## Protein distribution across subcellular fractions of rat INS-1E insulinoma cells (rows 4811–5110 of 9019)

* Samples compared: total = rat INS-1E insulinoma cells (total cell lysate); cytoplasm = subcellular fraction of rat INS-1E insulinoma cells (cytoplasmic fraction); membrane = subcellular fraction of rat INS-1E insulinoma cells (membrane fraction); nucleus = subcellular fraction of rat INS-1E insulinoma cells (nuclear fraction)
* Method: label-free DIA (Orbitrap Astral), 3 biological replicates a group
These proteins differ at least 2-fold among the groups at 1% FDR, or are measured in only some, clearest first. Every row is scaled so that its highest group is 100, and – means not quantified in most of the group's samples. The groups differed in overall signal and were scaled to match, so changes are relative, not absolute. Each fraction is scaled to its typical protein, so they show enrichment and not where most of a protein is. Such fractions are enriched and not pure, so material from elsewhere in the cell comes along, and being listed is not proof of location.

gene	total	cytoplasm	membrane	nucleus
Ank2	20	19	24	100
Syne3	15	–	–	100
Haus5	54	100	17	48
Crebbp	53	38	100	18
Scamp2	69	11	100	21
Rint1	38	–	100	18
Dock5	43	100	38	15
Armcx3	43	15	89	100
Zbtb48	13	–	15	100
Rai1	15	–	37	100
Tmem129	26	–	100	15
Zfp664	15	–	16	100
Larp6	41	100	17	16
Arhgef2	34	100	17	17
Rab11b	100	19	58	72
Tns2	41	100	43	15
Cep68	17	23	11	100
Lrrfip2	16	39	26	100
D2hgdh	40	–	100	16
Tmed3	35	–	100	21
Slc35b3	32	–	100	20
Ehmt1	21	–	25	100
Klhl26	17	21	14	100
Drg1	38	29	100	17
Cacna1d	18	–	23	100
Bcl7b	14	12	27	100
Mpst	79	100	91	17
Vma12	41	–	100	16
L3mbtl3	18	–	31	100
Slc25a20	24	–	48	100
Sf3a2	36	16	30	100
Vps39	39	20	100	25
Polr1c	54	100	50	19
Nbr1	23	24	20	100
Emd	26	–	61	100
Jarid2	17	–	33	100
Lcorl	19	–	23	100
Chfr	55	100	14	16
Stim1	49	–	100	24
Nfia	38	16	100	96
Spry4	68	11	100	72
Pisd	33	–	100	19
Prim2	56	100	28	21
Fbxl20	52	17	100	97
Gbe1	35	100	14	5
Pik3c3	55	100	45	19
Ppp1r12c	33	100	17	25
Vwa5b2	46	14	75	100
Actg2	18	71	17	100
Slc1a4	73	15	79	100
Pold3	56	100	23	17
Nphp1	26	44	18	100
Dvl1	34	100	15	44
H4c2	25	25	16	100
Tmtc3	35	–	100	25
Atf1	40	14	98	100
Sncb	42	100	4	5
Top3a	41	20	81	100
Bcar1	45	100	21	18
Acadvl	50	–	100	22
Glis3	43	18	54	100
Heatr5b	39	100	17	23
Zfp563	12	–	15	100
Tmem100	100	10	81	52
Hpgd	30	100	7	10
Cog1	53	100	48	19
Dnajc7	46	100	19	15
Dcx	33	12	100	19
Slc35d1	32	–	100	16
Vma21	39	–	100	18
Zfp704	31	100	17	27
Soat1	31	–	100	25
Psmc3ip	59	100	56	11
LOC102547287	13	–	12	100
Zbtb33	17	19	28	100
Stam	54	100	30	17
Lars2	34	–	100	18
Eif4a3	34	48	20	100
Scrt2	8	–	–	100
Itprid2	28	18	50	100
Mtif2	38	–	100	20
Rrn3	87	100	13	30
Ptpra	43	13	49	100
Man2c1	33	100	–	9
Zfp787	35	21	46	100
Slc39a11	38	–	100	17
Rab3gap1	80	100	86	19
Praf2	40	–	100	17
Get3	68	98	100	20
Dnajc5	69	12	100	12
Alg8	32	–	100	16
Pmpcb	36	–	100	23
Dsn1	33	33	15	100
Coq3	38	–	100	14
Cep57	18	–	15	100
Dnajc6	53	100	17	19
Rprd1a	21	23	16	100
Tmed1	41	–	100	21
Srgap1	44	100	23	16
Dhx30	34	15	36	100
A0ABK0LWS0	7	–	10	100
Khdc4	66	100	35	15
Dennd2a	22	29	14	100
Parp2	31	14	100	40
Bcdin3d	34	100	8	–
Whrn	3	100	–	–
Cd99l2	75	9	100	82
Coq7	48	–	100	12
Ppp1ca	29	52	21	100
Peg3	33	17	50	100
Zswim1	20	–	29	100
Aldh1l2	41	–	100	20
Slx4	17	–	29	100
Dars2	46	–	100	20
Snx25	34	–	100	15
Ptpn9	60	30	100	20
Alg12	34	–	100	18
Eif6	44	100	14	40
Cep290	24	22	30	100
Wwp1	25	14	29	100
Baz1a	35	15	83	100
Ghr	70	13	100	91
Sgo2	18	–	34	100
Faap100	38	54	16	100
Diras2	38	100	26	17
Snx17	52	100	30	14
Xpc	40	11	100	84
Ehbp1	61	100	46	17
Fhl2	39	30	16	100
Zfp51	10	–	–	100
Tpd52l1	47	100	22	13
Ptrh1	32	–	100	14
Btbd9	41	100	16	67
Nudt1	43	100	10	–
Tia1	25	14	17	100
Pdk1	32	–	100	25
Sh3bp5l	18	100	–	–
Wdr7	57	100	72	19
Gcsh	38	5	100	15
Nsd1	20	–	24	100
Apba3	50	100	18	16
Arhgap12	46	100	23	17
Vrk3	33	14	38	100
Traf6	71	100	15	48
Tnfaip8l1	72	64	100	12
Scd2	27	–	100	21
Mapkap1	34	100	23	19
Snx7	58	100	26	13
Mrpl40	24	–	100	42
Ubr3	49	100	37	19
Slc6a17	60	20	100	88
Cc2d2a	18	–	29	100
Gpat4	35	–	100	15
Rflnb	11	13	–	100
Gjd2	17	–	27	100
Strn	49	100	54	21
Jagn1	36	–	100	17
Csdc2	12	100	–	–
Bad	57	100	96	7
Knstrn	36	100	17	26
Mrps23	30	–	100	23
Fchsd2	33	100	17	15
Zfp748	16	19	16	100
Tpm3	51	78	16	100
Ttc33	48	100	14	–
Srgap3	37	100	16	22
Fancg	18	22	23	100
Ndufs8	14	–	21	100
Magi1	24	23	21	100
Map3k11	36	18	35	100
Pym1	55	100	91	17
Zeb1	13	–	26	100
Pold2	71	100	20	29
Aga	19	–	100	12
Hip1	28	19	23	100
Smc1b	46	11	77	100
Capza2	39	100	21	62
Nfatc3	48	100	11	22
Lgals8	29	16	18	100
C20h6orf89	42	–	100	18
Rex2l2	10	26	–	100
A0ABK0LRD2	30	54	16	100
Gtf2a1	25	100	10	52
Orc2	18	–	38	100
Ddx19b	37	100	13	36
Clptm1l	44	–	100	24
Icmt	27	–	100	16
Klhdc3	44	100	20	19
Cacul1	31	36	12	100
Sumo3	12	100	3	5
Rbm22	35	22	14	100
Tecr	32	–	100	22
Znf18	18	–	13	100
Zfp84	17	–	14	100
Brf1	51	100	12	11
Apc2	17	–	28	100
Abcf2	47	32	100	17
N4bp3	12	–	–	100
Itgav	64	12	100	89
Mfn1	39	–	100	23
Tmem237	18	–	41	100
Zfp111	15	15	17	100
Plod1	23	–	36	100
Msantd4	29	14	36	100
Fmod	21	–	15	100
Rtn4r	18	–	17	100
Mrps10	29	–	100	24
Tpgs1	29	17	24	100
Maged1	39	100	21	33
Iapp	100	9	99	50
Isoc2a	30	–	100	18
Slc37a4	34	–	100	22
Arb2a	49	22	100	94
Trim66	13	19	–	100
Cmss1	46	21	100	20
Rpl12	40	20	43	100
Foxo3	40	100	19	15
Tfe3	15	100	17	24
Stk35	15	–	26	100
Foxred1	31	7	71	100
Hoxc9	18	11	23	100
Pde7a	32	100	16	24
Rnf216	63	83	20	100
Ptpn4	42	16	69	100
Arf1	79	100	12	14
Tacc1	53	18	100	25
C13h1orf21	9	–	–	100
Vangl2	18	–	29	100
Rpf1	23	–	15	100
Ikzf2	16	–	22	100
Wsb2	43	100	20	18
Naca	37	100	36	18
Khdrbs3	25	–	61	100
Slc15a4	33	–	100	24
Bag1	33	100	20	14
Cep162	14	–	19	100
Insm1	51	17	100	19
Zfp438	12	–	–	100
Tmx1	62	–	100	22
Kif7	40	71	15	100
Gmpr	37	100	9	–
Golga1	83	54	100	20
Csnk1g2	21	–	44	100
Wdr12	20	17	23	100
Kri1	20	–	33	100
Eif2ak4	49	38	100	21
Zkscan3	42	23	100	86
Mrpl54	46	–	100	16
Txlng	58	64	100	15
Utp4	16	–	25	100
Itpkb	44	100	18	20
Tap2	40	–	100	21
Tnik	45	100	29	20
Trmt61a	80	100	86	19
Pgrmc2	55	–	100	23
Mtif3	38	–	100	18
Moap1	59	100	13	51
Vps18	44	23	100	29
Eola2	49	100	37	15
Opa3	46	–	100	16
Slc16a1	30	4	29	100
Ndufaf5	41	–	100	19
Rimbp3	13	–	16	100
Cdkal1	36	19	100	38
Wiz	25	–	44	100
Tut1	55	100	90	19
Ufsp2	45	19	100	21
Zfp524	20	–	22	100
Opa1	36	–	100	26
Ankle2	43	27	100	21
Rbbp7	19	18	16	100
Zfp511	42	62	14	100
Srp68	47	18	100	23
Lpcat3	31	–	100	18
Rplp1	16	18	43	100
Pi4k2b	44	15	100	33
Dhrs13	39	–	100	22
Ndufc2	20	–	25	100
Lzts1	13	17	17	100
Epb41l5	26	14	33	100
Cc2d1a	46	100	23	16
Smim26	38	–	100	18
Impact	25	100	–	–
Selenoi	50	–	100	20
Rngtt	74	100	65	23
Clip4	22	–	44	100
Ube2a	46	100	35	16
Zfp74	22	–	13	100
Fads3	40	–	100	23
Prrt1	90	16	100	56
Camkk2	41	100	–	7
Apc	36	22	64	100
Maip1	38	–	100	19
Pick1	54	100	19	23
Aup1	34	–	100	20
Sh3bgrl2	46	100	13	93
Zfp955a	16	18	19	100
Mapk8ip2	19	23	17	100
Cog8	69	100	48	20
Cst3	52	11	100	40